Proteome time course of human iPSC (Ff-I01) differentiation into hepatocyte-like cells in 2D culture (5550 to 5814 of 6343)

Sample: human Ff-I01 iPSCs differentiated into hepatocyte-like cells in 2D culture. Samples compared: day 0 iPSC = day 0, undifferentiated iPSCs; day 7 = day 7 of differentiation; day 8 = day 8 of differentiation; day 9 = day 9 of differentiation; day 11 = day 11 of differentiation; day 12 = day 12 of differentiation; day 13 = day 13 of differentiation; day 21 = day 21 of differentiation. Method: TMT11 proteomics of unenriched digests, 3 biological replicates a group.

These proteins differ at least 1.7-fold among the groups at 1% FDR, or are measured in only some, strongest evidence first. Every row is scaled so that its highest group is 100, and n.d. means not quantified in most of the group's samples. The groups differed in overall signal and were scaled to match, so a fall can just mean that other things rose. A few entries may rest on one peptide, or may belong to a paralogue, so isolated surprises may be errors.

gene	protein	day 0 iPSC	day 7	day 8	day 9	day 11	day 12	day 13	day 21
FAM114A2	Protein FAM114A2	77	52	55	57	62	69	74	100
UBR2	E3 ubiquitin-protein ligase UBR2	100	54	48	54	47	52	50	55
MVK	Mevalonate kinase	81	43	52	52	50	73	73	100
UFD1	Ubiquitin recognition factor in ER-associated degradation protein 1	55	64	65	70	60	62	64	100
CLSTN1	Calsyntenin-1	40	59	67	65	79	100	94	39
GYLTL1B	Glycosyltransferase-like protein LARGE2	68	60	53	50	53	76	97	100
EIF3D	Eukaryotic translation initiation factor 3 subunit D	100	61	59	62	66	61	54	71
ACTR2	Actin-related protein 2	55	66	63	61	59	61	66	100
FECH	Ferrochelatase, mitochondrial	62	48	61	54	59	76	81	100
MAK16	Protein MAK16 homolog	78	100	95	71	73	71	69	45
IGF1R	Tyrosine-protein kinase receptor	60	60	61	52	60	81	100	96
EEFSEC	Selenocysteine-specific elongation factor	100	63	72	70	64	64	47	57
LIMD1	LIM domain-containing protein 1	100	49	49	59	51	55	52	98
PIK3R4	Phosphoinositide 3-kinase regulatory subunit 4	100	63	65	59	54	57	59	63
BPGM	Bisphosphoglycerate mutase	100	52	54	53	45	52	52	41
SH3GL1	Endophilin-A2	100	45	47	53	59	74	64	79
MARS2	Methionine--tRNA ligase, mitochondrial	36	44	54	37	47	51	48	100
GEMIN8	Gem-associated protein 8	100	86	91	76	66	55	56	54
ISCA1	Iron-sulfur cluster assembly 1 homolog, mitochondrial	45	54	65	57	72	98	100	49
RPS19BP1	Active regulator of SIRT1	74	100	92	87	82	80	62	43
TSC22D3	TSC22 domain family protein 3	41	68	73	100	65	71	70	44
CDK12	Cyclin-dependent kinase 12	80	100	92	97	74	64	62	57
PCYOX1L	Prenylcysteine oxidase 1-like	100	73	76	73	59	61	69	38
RAB11FIP1	Rab11 family-interacting protein 1	48	65	67	58	71	90	100	82
WDR75	WD repeat-containing protein 75	100	92	81	74	63	58	65	50
MTPN	Myotrophin	100	41	48	45	37	43	36	55
ZFYVE26	Zinc finger FYVE domain-containing protein 26	64	44	53	62	67	65	76	100
MINPP1	Multiple inositol polyphosphate phosphatase 1	48	100	100	97	85	99	100	70
TOB2	Protein Tob2	73	44	43	60	100	92	69	32
OGDHL	2-oxoglutarate dehydrogenase-like, mitochondrial	77	36	49	31	46	43	57	100
WASHC5	WASH complex subunit 5	100	59	63	70	58	57	59	60
WDR59	GATOR2 complex protein WDR59	100	62	64	66	64	63	63	54
DYNC1LI2	Cytoplasmic dynein 1 light intermediate chain 2	100	46	51	73	78	76	67	95
ELP3	Elongator complex protein 3	100	56	58	62	66	66	49	75
SART1	U4/U6.U5 tri-snRNP-associated protein 1	68	100	89	79	71	65	70	53
PMPCA	Mitochondrial-processing peptidase subunit alpha	49	64	68	55	66	75	92	100
SORT1	Sortilin	98	45	64	78	80	78	90	100
MATN3	Matrilin-3	32	95	91	89	69	61	56	100
STK26	Serine/threonine-protein kinase 26	100	61	54	55	67	56	55	51
TADA1	Transcriptional adapter 1	64	100	96	88	76	83	77	48
TMEM65	Transmembrane protein 65	42	71	60	56	64	59	64	100
TMEM11	Transmembrane protein 11, mitochondrial	53	47	52	52	66	73	82	100
CMC4	Cx9C motif-containing protein 4	65	51	55	56	82	86	89	100
ALAD	Delta-aminolevulinic acid dehydratase	36	62	70	100	88	81	65	71
DNM1L	Dynamin-1-like protein	100	46	51	59	69	57	63	74
PIK3C3	Phosphatidylinositol 3-kinase catalytic subunit type 3	100	63	67	65	61	62	63	50
ANKMY2	Ankyrin repeat and MYND domain-containing protein 2	57	67	61	100	86	78	73	39
RPL4	Large ribosomal subunit protein uL4	100	38	63	62	65	62	58	73
ANKLE2	Ankyrin repeat and LEM domain-containing protein 2	48	100	79	67	53	62	62	72
AFG2B	ATPase family gene 2 protein homolog B	100	73	87	85	78	74	66	51
RPSA	40S ribosomal protein SA	100	51	55	59	59	52	51	72
PHIP	PH-interacting protein	79	92	100	99	95	81	67	49
ANAPC16	Anaphase-promoting complex subunit 16	100	60	46	57	60	54	48	53
ANKRD17	Ankyrin repeat domain-containing protein 17	100	64	63	64	78	65	54	50
RPUSD4	Pseudouridylate synthase RPUSD4, mitochondrial	43	65	51	60	74	94	96	100
RLIM	E3 ubiquitin-protein ligase RLIM	100	86	80	73	75	64	61	46
MYL9	Myosin regulatory light polypeptide 9	100	45	41	48	69	70	72	49
RPL19	Ribosomal protein L19	81	40	48	56	68	75	61	100
RPS20	Small ribosomal subunit protein uS10	100	73	83	78	50	61	45	62
NIPSNAP2	Protein NipSnap homolog 2	53	50	53	54	70	79	84	100
RPS12	Small ribosomal subunit protein eS12	100	52	54	63	63	54	54	68
GNB4	Guanine nucleotide-binding protein subunit beta-4	76	79	98	100	73	87	94	41
MTMR1	Myotubularin-related protein 1	100	52	58	64	72	81	83	75
MUM1	PWWP domain-containing protein MUM1	89	100	78	82	85	84	64	39
ALKBH7	Alpha-ketoglutarate-dependent dioxygenase alkB homolog 7, mitochondrial	59	52	52	47	71	73	100	75
PML	Protein PML	76	100	85	71	54	48	50	63
CD2AP	CD2-associated protein	100	54	48	59	65	71	72	100
RABL6	Rab-like protein 6	100	46	41	78	93	67	61	49
CCNYL1	Cyclin-Y-like protein 1	46	55	65	72	73	84	100	43
COG7	Conserved oligomeric Golgi complex subunit 7	54	55	57	50	63	70	83	100
NDUFA10	NADH dehydrogenase [ubiquinone] 1 alpha subcomplex subunit 10, mitochondrial	49	59	55	53	63	70	83	100
OLA1	Obg-like ATPase 1	100	37	37	50	43	49	41	48
U2AF2	Splicing factor U2AF 65 kDa subunit	79	100	80	95	79	72	72	53
PANK3	Pantothenate kinase 3	100	71	79	51	45	49	52	49
NCKAP1	Nck-associated protein 1	100	57	63	75	82	89	91	83
CSTF3	Cleavage stimulation factor subunit 3	68	100	88	84	77	71	73	55
KDM6A	Lysine-specific demethylase 6A	80	92	86	90	100	83	90	53
LANCL2	LanC-like protein 2	86	54	52	56	45	59	68	100
PRPF6	Pre-mRNA-processing factor 6	75	100	98	94	85	79	67	55
CNOT6	CCR4-NOT transcription complex subunit 6	100	52	55	61	63	60	60	37
FSAF1	40S small subunit processome assembly factor 1	56	100	87	83	97	83	81	51
MAPK9	Mitogen-activated protein kinase 9	100	41	40	43	48	57	50	67
TOMM20	Mitochondrial import receptor subunit TOM20 homolog	43	100	88	74	72	86	78	52
ZNF408	Zinc finger protein 408	58	100	87	75	78	64	58	50
ARPC5L	Actin-related protein 2/3 complex subunit 5-like protein	52	88	87	68	63	67	77	100
BAIAP2	BAR/IMD domain-containing adapter protein 2	57	87	83	77	62	63	64	100
TRAPPC2L	Trafficking protein particle complex subunit 2-like protein	100	53	48	62	59	59	59	64
KLC1	Kinesin light chain 1	100	71	70	83	60	55	46	58
CDK8	Cyclin-dependent kinase 8	48	95	100	90	82	79	72	48
STK19	Serine/threonine-protein kinase 19	58	100	90	78	81	63	50	43
AP1S2	AP-1 complex subunit sigma-2	73	95	94	91	93	100	91	54
FSCN1	Fascin	65	95	88	100	77	80	78	44
GTF2E2	Transcription initiation factor IIE subunit beta	97	86	100	82	83	69	57	49
NRCAM	Neuronal cell adhesion molecule	43	73	98	100	80	88	91	52
HNRNPU	Heterogeneous nuclear ribonucleoprotein U	72	85	94	100	89	80	65	45
STK24	Serine/threonine-protein kinase 24	100	60	60	65	58	55	50	91
MED12	Mediator of RNA polymerase II transcription subunit 12	51	100	96	92	84	75	71	64
ZPR1	Zinc finger protein ZPR1	100	60	56	58	49	52	48	45
CDC40	Pre-mRNA-processing factor 17	80	100	89	91	78	66	65	52
PFKFB3	6-phosphofructo-2-kinase/fructose-2,6-bisphosphatase 3	100	50	67	73	68	46	45	61
NOP10	H/ACA ribonucleoprotein complex subunit 3	40	100	76	83	70	70	80	68
TMEM94	Transmembrane protein 94	45	49	55	62	63	71	100	76
RDH13	Retinol dehydrogenase 13	43	71	70	60	53	63	71	100
PTRH1	Peptidyl-tRNA hydrolase	46	76	86	72	69	70	81	100
ATP6V1D	V-type proton ATPase subunit D	66	56	68	75	69	84	79	100
PPP4R1	Serine/threonine-protein phosphatase 4 regulatory subunit 1	44	43	42	53	55	52	58	100
COG5	Conserved oligomeric Golgi complex subunit 5	51	64	69	51	65	74	84	100
PSMD8	26S proteasome non-ATPase regulatory subunit 8	100	72	59	68	59	51	51	58
NMD3	60S ribosomal export protein NMD3	100	65	62	61	53	54	55	54
ODF2	Outer dense fiber protein 2	80	95	100	87	95	91	79	47
INTS4	Integrator complex subunit 4	91	100	95	98	76	67	62	56
OSBPL3	Oxysterol-binding protein-related protein 3	100	64	59	59	57	52	50	54
RPS8	Small ribosomal subunit protein eS8	100	38	65	80	79	79	62	95
TECPR2	Tectonin beta-propeller repeat-containing protein 2	94	63	74	81	92	100	99	49
CRADD	Death domain-containing protein CRADD	79	50	49	56	52	55	55	100
COMMD7	COMM domain-containing protein 7	63	47	45	58	74	77	74	100
ZNF787	Zinc finger protein 787	100	60	46	54	69	65	50	40
MRPL48	39S ribosomal protein L48, mitochondrial	46	80	76	61	74	77	86	100
WDR1	WD repeat-containing protein 1	99	60	57	64	49	51	57	100
POLR3B	DNA-directed RNA polymerase III subunit RPC2	100	77	91	88	86	83	61	54
MCAT	Malonyl-CoA-acyl carrier protein transacylase, mitochondrial	34	60	54	46	47	46	57	100
DPP3	Dipeptidyl peptidase 3	100	45	40	51	44	43	43	75
CCDC50	Coiled-coil domain-containing protein 50	100	72	63	68	66	69	62	48
PUS1	tRNA pseudouridine synthase	100	63	55	54	60	64	74	65
MORC3	MORC family CW-type zinc finger protein 3	100	65	70	70	57	52	44	46
KDM5B	Lysine-specific demethylase 5B	56	96	99	100	75	66	60	53
CYRIB	CYFIP-related Rac1 interactor B	100	49	47	51	51	53	58	49
TBRG4	FAST kinase domain-containing protein 4	100	61	61	52	55	55	56	51
TTC33	Tetratricopeptide repeat protein 33	100	69	93	62	59	52	42	35
LRSAM1	E3 ubiquitin-protein ligase LRSAM1	100	69	71	60	49	59	50	57
CRKL	Crk-like protein	100	60	51	65	54	55	60	36
SRPK2	SRSF protein kinase 2	100	63	70	67	76	72	64	50
AP5M1	AP-5 complex subunit mu-1	65	52	63	69	72	69	79	100
AAMDC	Mth938 domain-containing protein	100	44	44	61	54	54	53	88
PMS2	Mismatch repair endonuclease PMS2	61	42	41	40	53	58	68	100
LMTK2	Serine/threonine-protein kinase LMTK2	48	86	93	77	76	93	100	97
KIAA1549	UPF0606 protein KIAA1549	56	100	99	92	77	84	98	39
NSF	Vesicle-fusing ATPase	55	65	65	64	57	68	76	100
RBM34	RNA-binding protein 34	50	81	100	94	74	85	61	33
MAPRE3	Microtubule-associated protein RP/EB family member 3	43	60	73	80	65	50	40	100
RAB11B	Ras-related protein Rab-11B	51	57	67	59	66	82	91	100
YTHDF3	YTH domain-containing family protein 3	100	52	50	57	64	56	60	51
JADE1	Protein Jade-1	100	52	67	59	61	47	54	35
AP3M1	AP-3 complex subunit mu-1	83	51	59	68	77	82	74	100
KLHL22	Kelch-like protein 22	52	80	86	85	92	98	100	85
CAND1	Cullin-associated NEDD8-dissociated protein 1	100	42	38	47	51	46	42	45
PLGRKT	Plasminogen receptor (KT)	82	100	97	63	62	78	69	39
CNN3	Calponin-3	60	100	85	49	74	61	77	39
PLCG1	1-phosphatidylinositol 4,5-bisphosphate phosphodiesterase gamma-1	100	46	45	59	60	62	55	44
GPALPP1	GPALPP motifs-containing protein 1	100	80	93	76	58	52	46	41
BOLA3	BolA-like protein 3	69	63	53	57	59	64	82	100
DCAF11	DDB1- and CUL4-associated factor 11	100	73	69	75	82	80	80	49
DDX56	Probable ATP-dependent RNA helicase DDX56	86	100	96	76	68	67	65	51
TIMM44	Mitochondrial import inner membrane translocase subunit TIM44	47	78	68	51	54	63	82	100
BLOC1S4	Biogenesis of lysosome-related organelles complex 1 subunit 4	50	50	53	58	67	74	72	100
ACP6	Lysophosphatidic acid phosphatase type 6	66	50	65	49	44	51	52	100
ARHGAP5	Rho GTPase-activating protein 5	48	64	67	70	62	72	67	100
KCTD9	BTB/POZ domain-containing protein KCTD9	100	55	55	53	47	54	48	60
FNBP4	Formin-binding protein 4	82	90	78	100	85	68	63	57
SAFB2	Scaffold attachment factor B2	51	100	71	63	52	48	53	55
NDUFB7	NADH dehydrogenase [ubiquinone] 1 beta subcomplex subunit 7	51	64	71	58	86	100	98	80
TMEM106B	Transmembrane protein 106B	43	67	79	100	90	78	76	86
FXN	Frataxin, mitochondrial	71	53	54	55	84	84	100	85
PDCD10	Programmed cell death protein 10	100	61	73	66	60	56	55	92
ZNF579	Zinc finger protein 579	54	100	99	72	74	68	44	50
GDAP1	Ganglioside-induced differentiation-associated protein 1	100	69	65	46	46	52	49	68
ME1	NADP-dependent malic enzyme	78	39	48	68	46	56	48	100
UXT	Protein UXT	100	54	56	60	84	80	73	65
RPS28	Small ribosomal subunit protein eS28	100	48	57	70	71	56	57	84
EIF3G	Eukaryotic translation initiation factor 3 subunit G	100	54	46	53	55	53	50	70
KIF3A	Kinesin-like protein	89	97	100	83	63	63	57	49
RBM10	RNA-binding protein 10	82	100	89	90	81	74	80	48
UGGT1	UDP-glucose:glycoprotein glucosyltransferase 1	52	63	60	60	75	88	92	100
COG6	Conserved oligomeric Golgi complex subunit 6	52	62	68	54	75	83	100	99
MEGF8	Multiple epidermal growth factor-like domains protein 8	56	80	86	88	95	100	96	49
BCLAF1	Bcl-2-associated transcription factor 1	62	100	87	98	86	67	78	53
BUD13	BUD13 homolog	85	100	82	80	89	78	85	56
PHPT1	14 kDa phosphohistidine phosphatase	100	38	42	58	62	64	66	86
TMA16	Translation machinery-associated protein 16	100	91	69	89	73	59	46	56
CFAP20	Cilia- and flagella-associated protein 20	92	92	100	85	74	74	64	51
RAP1GAP	Rap1 GTPase-activating protein 1	87	69	57	47	44	63	66	100
ZNF217	Zinc finger protein 217	83	100	82	66	67	61	49	42
MICAL1	[F-actin]-monooxygenase MICAL1	74	48	50	55	69	97	100	82
LPCAT4	Lysophospholipid acyltransferase LPCAT4	77	100	90	83	74	77	61	50
SYNRG	Synergin gamma	93	50	59	58	60	54	62	100
IVD	Isovaleryl-CoA dehydrogenase, mitochondrial	61	56	57	55	59	65	86	100
STRN4	Striatin-4	100	75	75	75	78	68	68	57
SRBD1	S1 RNA-binding domain-containing protein 1	61	89	89	100	88	79	61	50
EIF3I	Eukaryotic translation initiation factor 3 subunit I	100	65	67	68	62	55	54	76
PLEKHJ1	Pleckstrin homology domain-containing family J member 1	67	49	55	81	84	93	76	100
HMGCR	3-hydroxy-3-methylglutaryl-coenzyme A reductase	34	71	60	74	68	80	100	65
NDUFA5	NADH dehydrogenase [ubiquinone] 1 alpha subcomplex subunit 5	48	60	57	50	58	63	79	100
RRP1B	Ribosomal RNA processing protein 1 homolog B	86	86	100	69	68	74	60	46
KIAA1671	Uncharacterized protein KIAA1671	53	100	87	72	61	74	76	54
YTHDF1	YTH domain-containing family protein 1	95	89	84	100	86	76	67	52
DNTTIP1	Deoxynucleotidyltransferase terminal-interacting protein 1	55	86	84	80	90	96	100	51
PAPD5	Non-canonical poly(A) RNA polymerase PAPD5	84	100	86	61	57	60	64	51
GTPBP6	Putative GTP-binding protein 6	53	45	44	49	54	68	84	100
GON4L	GON-4-like protein	100	85	93	74	68	62	61	44
CTCF	Transcriptional repressor CTCF	57	84	83	96	99	100	62	47
RACK1	Small ribosomal subunit protein RACK1	100	53	52	62	61	53	55	81
SNX6	Sorting nexin-6	100	51	57	70	73	79	84	88
SPG7	Mitochondrial inner membrane m-AAA protease component paraplegin	54	59	70	65	91	97	100	91
UNK	RING finger protein unkempt homolog	100	47	47	66	69	61	50	47
PARL	Presenilin-associated rhomboid-like protein, mitochondrial	46	87	90	81	84	83	88	100
OSBPL11	Oxysterol-binding protein-related protein 11	87	56	59	76	83	90	100	93
SHKBP1	SH3KBP1-binding protein 1	39	55	44	43	41	40	50	100
GSTO1	Glutathione S-transferase omega-1	38	41	33	49	50	52	69	100
SPPL2B	Signal peptide peptidase-like 2B	45	71	80	63	75	85	100	99
URI1	Unconventional prefoldin RPB5 interactor 1	100	50	51	57	75	66	64	59
PRMT7	Protein arginine N-methyltransferase 7	100	54	55	59	38	51	50	52
ARMT1	Damage-control phosphatase ARMT1	50	37	35	43	39	39	48	100
IRAK1	Interleukin-1 receptor-associated kinase 1	100	81	79	91	73	50	52	48
ADGRA3	Adhesion G protein-coupled receptor A3	40	52	42	63	100	79	99	40
HDAC3	Histone deacetylase 3	100	100	97	86	86	73	69	54
EML6	Echinoderm microtubule-associated protein-like 6	77	62	59	51	72	73	100	97
TRAFD1	TRAF-type zinc finger domain-containing protein 1	89	79	83	100	75	69	63	47
CBFB	Core-binding factor subunit beta	100	90	80	81	66	61	65	44
ACIN1	Apoptotic chromatin condensation inducer in the nucleus	76	100	78	71	71	63	65	52
LARP4B	La-related protein 4B	54	67	61	58	55	55	58	100
SF3B5	Splicing factor 3B subunit 5	75	100	81	79	66	55	56	57
DNAJC21	DnaJ homolog subfamily C member 21	100	58	64	81	71	72	60	45
MTMR10	Myotubularin-related protein 10	68	47	67	71	89	100	100	92
SEMA4D	Semaphorin-4D	70	82	100	96	59	45	47	48
ASPSCR1	Tether containing UBX domain for GLUT4	100	53	44	51	51	51	49	47
PEA15	Astrocytic phosphoprotein PEA-15	100	57	69	68	44	49	42	40
APIP	Methylthioribulose-1-phosphate dehydratase	100	67	59	63	51	39	41	65
DNAJA3	DnaJ homolog subfamily A member 3, mitochondrial	57	63	62	48	61	75	81	100
DHRS4	Dehydrogenase/reductase SDR family member 4	48	88	84	57	49	68	81	100
SETD1B	Histone-lysine N-methyltransferase SETD1B	62	93	99	100	74	58	55	50
COPS6	COP9 signalosome complex subunit 6	100	57	45	63	58	58	45	40
MUL1	Mitochondrial ubiquitin ligase activator of NFKB 1	47	94	100	74	82	99	94	69
TNKS	Tankyrase-1	100	66	58	60	49	44	47	55
HELZ	Probable helicase with zinc finger domain	56	56	65	87	100	86	85	55
PLEKHG2	Pleckstrin homology domain-containing family G member 2	68	79	93	100	79	65	67	50
RPS18	Small ribosomal subunit protein uS13	100	45	71	73	54	61	45	61
RNF11	RING finger protein 11	40	78	79	77	80	84	100	76
SEPN1	Selenoprotein N	64	76	95	100	66	63	56	44
FBXL20	F-box/LRR-repeat protein 20	54	96	100	91	62	69	66	81
NAA16	N-alpha-acetyltransferase 16, NatA auxiliary subunit	100	46	52	51	46	53	51	54
TEX10	Testis-expressed protein 10	73	95	100	95	85	80	73	55
CACUL1	CDK2-associated and cullin domain-containing protein 1	100	54	56	64	58	51	60	74
HUS1	Checkpoint protein HUS1	100	90	77	77	67	52	52	66
AP3B2	AP-3 complex subunit beta-2	48	68	73	100	60	45	37	36
RPP40	Ribonuclease P protein subunit p40	70	100	84	72	69	72	78	47
GLCCI1	Glucocorticoid-induced transcript 1 protein	78	44	51	53	53	61	64	100
SRCAP	Helicase SRCAP	49	100	87	74	65	67	63	53
RNF41	E3 ubiquitin-protein ligase NRDP1	98	100	94	91	74	67	55	59
BANP	Protein BANP	77	100	73	77	70	64	63	51
RPLP0	Large ribosomal subunit protein uL10	100	62	53	62	62	61	67	100
CLMN	Calmin	100	95	74	62	48	47	51	92
TTC21B	Tetratricopeptide repeat protein 21B	100	68	77	78	63	63	65	41
RBM7	RNA-binding protein 7	66	100	74	66	63	56	63	77
GCSH	Glycine cleavage system H protein, mitochondrial	49	73	68	56	53	77	100	62
KMT2D	Histone-lysine N-methyltransferase 2D	57	92	100	90	88	85	83	54
UBA5	Ubiquitin-like modifier-activating enzyme 5	100	45	49	54	51	51	45	73
SNW1	SNW domain-containing protein 1	60	100	91	77	73	75	67	53
CHST14	Carbohydrate sulfotransferase 14	46	100	90	78	73	83	75	55
EIF3H	Eukaryotic translation initiation factor 3 subunit H	100	59	55	66	65	61	57	75
DNAJB4	DnaJ homolog subfamily B member 4	70	50	63	62	83	100	82	73
ARL5A	ADP-ribosylation factor-like protein 5A	68	42	45	51	61	80	89	100
BAG4	BAG family molecular chaperone regulator 4	100	85	84	91	100	94	97	56
PSMB6	Proteasome subunit beta type-6	100	86	79	77	65	52	53	58
PTPN23	Tyrosine-protein phosphatase non-receptor type 23	100	54	59	66	70	74	68	80
DMAC2L	ATP synthase subunit s, mitochondrial	71	44	49	45	49	57	76	100